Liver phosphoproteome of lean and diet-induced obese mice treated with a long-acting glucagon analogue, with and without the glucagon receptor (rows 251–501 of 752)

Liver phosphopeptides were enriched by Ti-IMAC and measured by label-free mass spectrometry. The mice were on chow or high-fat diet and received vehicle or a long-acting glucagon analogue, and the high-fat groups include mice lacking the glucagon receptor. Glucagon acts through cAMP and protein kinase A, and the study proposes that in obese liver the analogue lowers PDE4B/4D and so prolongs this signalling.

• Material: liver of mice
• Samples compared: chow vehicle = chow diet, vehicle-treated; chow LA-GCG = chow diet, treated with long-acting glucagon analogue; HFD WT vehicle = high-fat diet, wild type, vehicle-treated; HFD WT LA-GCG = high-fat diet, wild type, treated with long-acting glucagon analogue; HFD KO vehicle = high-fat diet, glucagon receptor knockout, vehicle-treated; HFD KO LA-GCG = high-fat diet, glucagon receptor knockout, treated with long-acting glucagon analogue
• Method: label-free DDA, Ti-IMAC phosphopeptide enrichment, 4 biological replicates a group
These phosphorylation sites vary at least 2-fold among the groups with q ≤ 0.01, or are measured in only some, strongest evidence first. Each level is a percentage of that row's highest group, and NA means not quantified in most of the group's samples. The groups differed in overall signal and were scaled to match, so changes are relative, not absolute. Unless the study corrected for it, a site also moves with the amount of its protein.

symbol	site	accession	chow vehicle	chow LA-GCG	HFD WT vehicle	HFD WT LA-GCG	HFD KO vehicle	HFD KO LA-GCG
Slc9a8	T539	Q8R4D1	15	100	18	91	18	NA
Ephx2	S368	P34914	64	30	97	65	88	100
Plekha7	S601	Q3UIL6	31	100	31	63	24	31
Pklr	S292	P53657	56	100	44	68	26	31
Foxa1	S303	P35582	89	26	83	42	95	100
Prrc2c	S899	Q3TLH4	31	100	29	71	29	24
Dstn	S24	Q9R0P5	NA	100	14	67	NA	NA
Hmgcs2	S433	P54869	36	30	90	72	100	80
Hsd17b8	S58	P50171	29	34	100	77	68	60
Glul	S343	P15105	37	77	38	100	18	29
Cbr1	S3	P48758	29	100	15	67	24	27
Snx2	T104	Q9CWK8	24	19	59	35	69	100
Dhx29	S579	Q6PGC1	35	99	NA	100	20	NA
Q91Z58	S1131	Q91Z58	46	44	44	24	57	100
Irs1	S1096	P35569	18	100	25	50	20	18
Ppp1r7	S48	Q3UM45	26	16	44	15	100	68
Letmd1	S192	Q924L1	61	100	41	92	36	40
Arfgef1	S243	G3X9K3	30	20	63	23	79	100
Pacsin3	S354	Q99JB8	50	100	42	62	38	35
Pde7a	S58	P70453	49	99	50	100	29	21
Cdk13	S326	Q69ZA1	62	100	46	69	42	30
Eppk1	S2705	Q8R0W0	100	48	75	20	74	88
Itsn2	S491	Q9Z0R6	17	100	20	56	NA	16
Cdhr5	S753	Q8VHF2	26	28	53	100	56	61
Bad	S155	Q61337	40	100	45	88	30	31
Cyp27a1	S43	Q9DBG1	66	25	57	16	100	99
Ca3	S29	P16015	39	NA	68	27	94	100
Q3TEI4	S579	Q3TEI4	17	100	NA	69	34	22
Mat1a	S96	Q91X83	39	100	41	79	32	34
Hal	S203	P35492	77	100	27	45	19	NA
Eps8l2	S468	Q99K30	28	38	83	31	100	87
Cyp2c70	S127	Q91W64	37	100	22	NA	16	20
Ociad1	S122	Q9CRD0	22	75	23	100	NA	NA
Hmgcs1	S476	Q8JZK9	NA	15	71	NA	73	100
Irs2	S303	P81122	25	100	NA	50	NA	NA
Palmd	S278	Q9JHU2	50	31	61	28	100	82
Glul	S19	P15105	97	NA	89	27	100	96
Wdr44	S563	Q6NVE8	47	26	85	64	100	64
Cbs	S33	Q91WT9	38	64	45	100	NA	16
Reps1	S536	O54916	37	62	35	100	15	24
Exosc2	S124	Q8VBV3	29	100	28	73	NA	21
Qprt	T291	Q91X91	76	30	75	25	100	92
Wdr89	S18	Q9D0R9	34	100	26	58	26	32
Gprin3	S359	Q8BWS5	38	27	79	33	98	100
Bcas3	S869	Q8CCN5	70	35	100	44	93	90
Dbi	Y29	P31786	60	28	60	38	100	90
Eepd1	S173	Q3TGW2	79	35	81	31	79	100
Cyb5a	S23	P56395	40	82	56	100	32	28
Spata22	S330	Q5SV06	23	90	28	100	35	28
Bola1	S81	Q9D8S9	59	21	66	24	100	81
Cbx5	S93	Q61686	27	100	47	71	48	45
Irs2	S590	P81122	29	100	NA	74	NA	28
Clmn	S419	Q8C5W0	44	100	41	89	32	40
Prrc2a	S761	Q7TSC1	35	80	35	100	44	37
Dock5	S1765	B2RY04	52	26	48	24	81	100
Prkra	S130	Q9WTX2	NA	33	24	20	62	100
Ttyh2	S504	Q3TH73	66	97	53	100	28	50
Map4	S901	P27546	48	26	68	33	92	100
Gnmt	S10	Q9QXF8	28	100	NA	27	20	23
Rbpms2	S18	Q8VC52	61	26	71	35	100	78
Acot1	S416	O55137	58	19	95	100	59	65
Lad1	S367	P57016	28	35	100	52	96	82
Retreg3	S26	Q9CQV4	78	42	99	48	90	100
Clip1	S194	Q922J3	90	100	54	94	41	27
Reep4	S152	Q8K072	53	32	64	33	100	78
Ei24	S320	Q61070	47	25	68	44	100	91
Cps1	S1079	Q8C196	52	100	38	75	25	17
Clint1	T316	Q99KN9	84	35	94	47	94	100
Alad	S215	P10518	91	43	94	34	100	100
Lbr	S103	Q3U9G9	43	28	61	42	81	100
Cad	S1406	B2RQC6	34	100	34	53	28	37
Tom1	S180	O88746	34	37	77	28	100	96
Reep6	S159	Q9JM62	28	30	60	32	98	100
Mrpl45	T45	Q9D0Q7	57	100	39	62	33	44
Stbd1	S68	Q8C7E7	39	21	57	35	100	86
Bcas3	S850	Q8CCN5	39	24	74	34	100	81
Eif5	S408	P59325	31	32	54	32	100	73
Tgfbrap1	S853	Q3UR70	88	34	78	55	76	100
Pde8a	S452	O88502	33	100	28	53	23	34
Hmgcs1	S4	Q8JZK9	19	NA	76	NA	NA	100
Cmtm4	T208	Q8CJ61	27	100	26	67	27	27
Sec22b	S168	O08547	33	22	48	33	100	66
Ftcd	S519	Q91XD4	28	100	26	35	21	28
Sik2	S358	Q8CFH6	30	100	27	67	27	33
Hebp1	S111	Q9R257	100	43	45	27	47	52
Elac2	S797	Q80Y81	47	31	84	52	100	90
Nadk2	S48	Q8C5H8	43	26	100	57	76	53
Cpeb2	S24	Q812E0	63	29	87	53	100	75
Osbpl11	S15	Q8CI95	51	34	68	35	100	72
Optn	S345	Q8K3K8	35	100	36	71	33	44
Atp7b	S483	Q64446	29	NA	52	27	89	100
Cfl1	S3	P18760	100	34	43	21	58	50
Gjb1	S225	P28230	100	54	28	28	17	22
Abcc2	S928	Q8VI47	100	20	61	22	47	61
Pitpnm2	S630	Q6ZPQ6	56	32	NA	40	100	79
Gigyf2	S161	Q6Y7W8	50	34	85	32	91	100
Cdk13	S318	Q69ZA1	61	100	46	65	43	32
Tnks1bp1	S911	P58871	50	31	84	29	95	100
Mdh2	S246	P08249	24	100	30	69	43	25
Fam114a1	T197	Q9D281	61	35	98	52	100	92
Hectd1	S1576	Q69ZR2	54	30	72	30	100	99
Rtp3	S245	Q5QGU6	56	23	77	40	100	73
Sec16b	S37	Q91XT4	39	33	91	39	77	100
Oxr1	S488	Q4KMM3	54	100	43	71	35	31
Dennd4c	S1274	A6H8H2	39	43	82	32	88	100
Arfgef2	S218	A2A5R2	94	55	85	41	87	100
Me1	S336	P06801	56	22	55	22	65	100
Irs2	T517	P81122	46	100	47	91	42	28
Gnmt	S233	Q9QXF8	75	100	40	68	26	31
Tnks1bp1	S1131	P58871	64	36	93	50	90	100
Lmnb2	S427	P21619	40	63	43	100	34	32
Arfgap3	S331	Q9D8S3	61	23	63	32	100	76
Mrap	S94	Q9D159	73	100	34	43	25	28
Fam53b	S168	Q8BGR5	31	86	31	100	42	42
Abcc2	S924	Q8VI47	100	20	73	28	48	69
Slc33a1	S16	Q99J27	39	29	66	39	100	96
Gcsh	S167	Q91WK5	46	26	100	61	85	89
Grb7	S364	Q03160	79	20	59	33	51	100
Cps1	S1287	Q8C196	34	100	28	52	23	24
Scp2	S128	P32020	32	51	35	100	28	29
Gfpt1	S259	P47856	58	38	87	43	89	100
Stx7	S129	O70439	38	100	39	76	39	38
Stat5b	S128	P42232	82	33	91	39	86	100
Mprip	S364	P97434	100	30	100	58	95	94
Tuba1a/Tuba1b/Tuba3a/…	S158	P68369	19	100	NA	NA	25	27
Arfgef2	S227	A2A5R2	92	52	85	45	89	100
Bad	S112	Q61337	40	100	37	68	32	36
Ubxn6	S36	Q99PL6	90	31	86	42	100	88
Tmpo	T159	Q61029	59	95	58	100	60	37
Tex2	S265	Q6ZPJ0	34	36	100	47	91	90
Rps6kb1	S447	Q8BSK8	56	44	62	33	80	100
Acacb	S182	E9Q4Z2	NA	21	44	NA	58	100
Pnpla7	S341	A2AJ88	31	NA	91	21	100	84
Irs1	S1139	P35569	47	100	39	63	40	23
Tymp	T6	Q99N42	83	31	100	11	NA	NA
Svil	S857	Q8K4L3	48	100	59	72	36	49
Ralgps2	S296	Q9ERD6	54	36	72	32	87	100
Tbc1d10a	S407	P58802	100	27	64	30	73	76
Nck1	S347	Q99M51	29	100	36	60	31	39
Foxa1	S327	P35582	99	36	86	54	100	100
Ass1	S180	P16460	NA	100	32	63	17	26
Hnrnpa3	S116	Q8BG05	21	25	53	35	84	100
Kif1b	S1487	Q60575	36	100	37	62	27	33
Hal	S635	P35492	71	100	44	72	25	51
Huwe1	S3758	Q7TMY8	46	30	60	60	69	100
Usp6nl	S584	Q80XC3	41	100	34	85	37	36
Shank3	S1134	Q4ACU6	48	26	66	100	54	77
Klc4	S460	Q9DBS5	70	30	76	NA	96	100
Etfa	S193	Q99LC5	26	40	85	NA	60	100
Luc7l	S363	Q9CYI4	100	83	51	54	45	25
Farp2	S375	Q91VS8	33	100	25	39	30	26
Scap	S850	Q6GQT6	87	36	88	39	83	100
Comt	S261	O88587	40	29	66	70	84	100
Aqp4	S285	P55088	20	NA	60	28	100	90
Rpl28	S115	P41105	41	NA	48	100	29	31
Mrps28	S72	Q9CY16	63	100	50	63	29	37
Cobll1	S546	Q3UMF0	49	100	41	66	42	35
Ilf3	T67	Q9Z1X4	71	40	77	67	95	100
Cmtm4	S194	Q8CJ61	39	100	41	76	28	32
Tnks1bp1	S976	P58871	45	46	77	31	87	100
Hpd	S54	P49429	49	100	40	58	32	33
Mtarc2	T56	Q922Q1	NA	100	NA	61	32	27
Nfib	S264	P97863	NA	26	80	48	100	88
Vapa	S166	Q9WV55	42	73	26	100	24	28
Ranbp10	S365	Q6VN19	65	43	100	49	81	85
Hadha	S231	Q8BMS1	37	28	91	96	65	100
Pacsin3	S303	Q99JB8	NA	100	36	60	27	36
Yap1	S367	P46938	44	37	79	47	100	81
Plec	S4396	Q9QXS1	46	100	41	79	47	36
Tns2	S455	Q8CGB6	65	100	61	98	46	48
Stx12	S142	Q9ER00	41	80	48	100	46	53
Q91Z58	S433	Q91Z58	82	39	85	59	100	96
Hpn	S15	O35453	69	26	100	35	53	77
Bnip3	S60 and/or T66	O55003	100	36	67	37	65	77
Pacsin3	S276	Q99JB8	52	100	43	69	31	34
Reps1	S170	O54916	48	100	46	96	51	37
Ethe1	S14	Q9DCM0	49	100	39	35	34	45
Gcgr	S432	Q61606	74	43	100	28	NA	NA
Hspa9	S148	P38647	NA	95	40	100	NA	30
Hspe1	S37	Q64433	NA	100	NA	NA	NA	25
Trim28	S473	Q62318	52	33	77	46	84	100
Plpp6	S67	Q9D4F2	31	44	84	55	58	100
Onecut1	S180	O08755	100	23	63	34	79	49
Tmem245	S16	B1AZA5	78	33	86	59	100	92
Nckipsd	S122	Q9ESJ4	55	34	73	45	100	85
Arhgef16	S212	Q3U5C8	47	25	64	NA	92	100
Scap	S934	Q6GQT6	69	35	79	36	88	100
Irs1	Y608	P35569	44	100	45	59	42	34
Mtdh	S297	Q80WJ7	40	53	56	30	100	85
Gpi	T109	P06745	52	57	53	42	83	100
Magix	S261	Q4KL35	100	35	79	45	80	91
Tab3	S103	Q571K4	40	40	68	34	100	85
Taldo1	S237	Q93092	91	47	75	36	87	100
Arhgap5	S1219	P97393	100	94	59	55	42	41
Dhrs4	S222	Q99LB2	26	76	33	100	36	35
Hpd	S293	P49429	NA	100	NA	39	25	NA
Q9D8L0	S32	Q9D8L0	46	24	NA	27	56	100
Mff	S129	Q6PCP5	38	29	71	30	100	74
Sgta	T305	Q8BJU0	51	83	43	100	36	34
Sorbs2	S28	Q3UTJ2	62	26	84	58	79	100
Dnm1l	S529	Q8K1M6	70	43	100	35	78	91
Ubac1	S98	Q8VDI7	64	100	67	84	53	43
Golga1	S751	Q9CW79	35	29	80	36	100	84
Atp5f1a	S76	Q03265	43	100	39	77	33	40
Lrba	S1770	Q9ESE1	87	47	67	25	100	92
Serbp1	S234	Q9CY58	46	32	96	68	100	74
Eefsec	T532	Q9JHW4	100	31	94	35	99	92
Acad11	Y323	Q80XL6	66	34	96	77	70	100
Cps1	S189	Q8C196	NA	100	26	65	NA	NA
Dcaf8	S124	Q8N7N5	52	NA	55	24	82	100
Ddhd2	S447	Q80Y98	43	100	47	96	33	37
Eps8l2	S462	Q99K30	NA	60	56	100	30	NA
Cyp8b1	S325	O88962	44	NA	69	27	96	100
Eif3h	S191	Q91WK2	32	100	25	69	NA	NA
Cad	S1859	B2RQC6	43	46	66	42	100	80
Fnip1	S232	Q68FD7	54	100	42	62	35	37
Ufd1	S299	P70362	49	44	73	32	100	90
Fnip1	S220	Q68FD7	52	100	45	91	43	52
Tns2	S832	Q8CGB6	61	100	67	95	52	40
Bckdha	S334	P50136	40	34	90	59	87	100
Itprid2	S268	Q922B9	80	39	52	50	86	100
Pag1	S379	Q3U1F9	52	100	45	55	26	35
Dgkq	S26	Q6P5E8	100	37	92	49	81	98
Bola1	S23	Q9D8S9	32	100	NA	59	32	NA
Lipe	S559	P54310	74	41	73	33	100	63
Plin3	S245	Q9DBG5	41	44	63	34	70	100
Rorc	T134	P51450	53	30	69	34	80	100
Shroom2	S935	A2ALU4	66	27	52	35	100	65
Egfr	T695	Q01279	54	30	100	32	100	97
Mpdz	S1066	Q8VBX6	31	100	35	41	30	37
Krt8	S15	P11679	39	64	78	29	100	86
Farp1	S427	F8VPU2	96	36	89	32	74	100
Knop1	S57	Q9Z2Q2	42	100	52	71	33	41
Serbp1	S203	Q9CY58	27	88	65	64	78	100
Gprin3	S327	Q8BWS5	32	100	43	97	38	45
Tcp1	S544	P11983	97	62	82	48	100	99
Usp24	S1138	B1AY13	97	39	100	47	98	96
Hnrnpa0	S84	Q9CX86	35	27	75	43	100	89
Hsd17b4	S313	P51660	NA	67	30	100	28	35
Coro7	S459	Q9D2V7	47	34	60	37	82	100
Braf	S135	P28028	55	33	93	80	100	NA
Hypk	S30	Q9CR41	NA	100	NA	98	33	39
Gstp1/Gstp2	S135	P19157	86	100	51	54	28	32
Appl1	S401	Q8K3H0	90	30	74	31	100	96
Tom1	S472	O88746	95	35	76	41	98	100
Pik3ap1	T152	Q9EQ32	54	100	31	69	42	NA
Hpd	S211	P49429	31	100	39	49	27	34
Tns2	S820	Q8CGB6	86	95	75	100	44	55
Pcca	S248	Q91ZA3	53	34	100	74	48	56
Braf	T384	P28028	62	35	68	43	77	100
Akap1	S428	O08715	33	99	49	100	41	44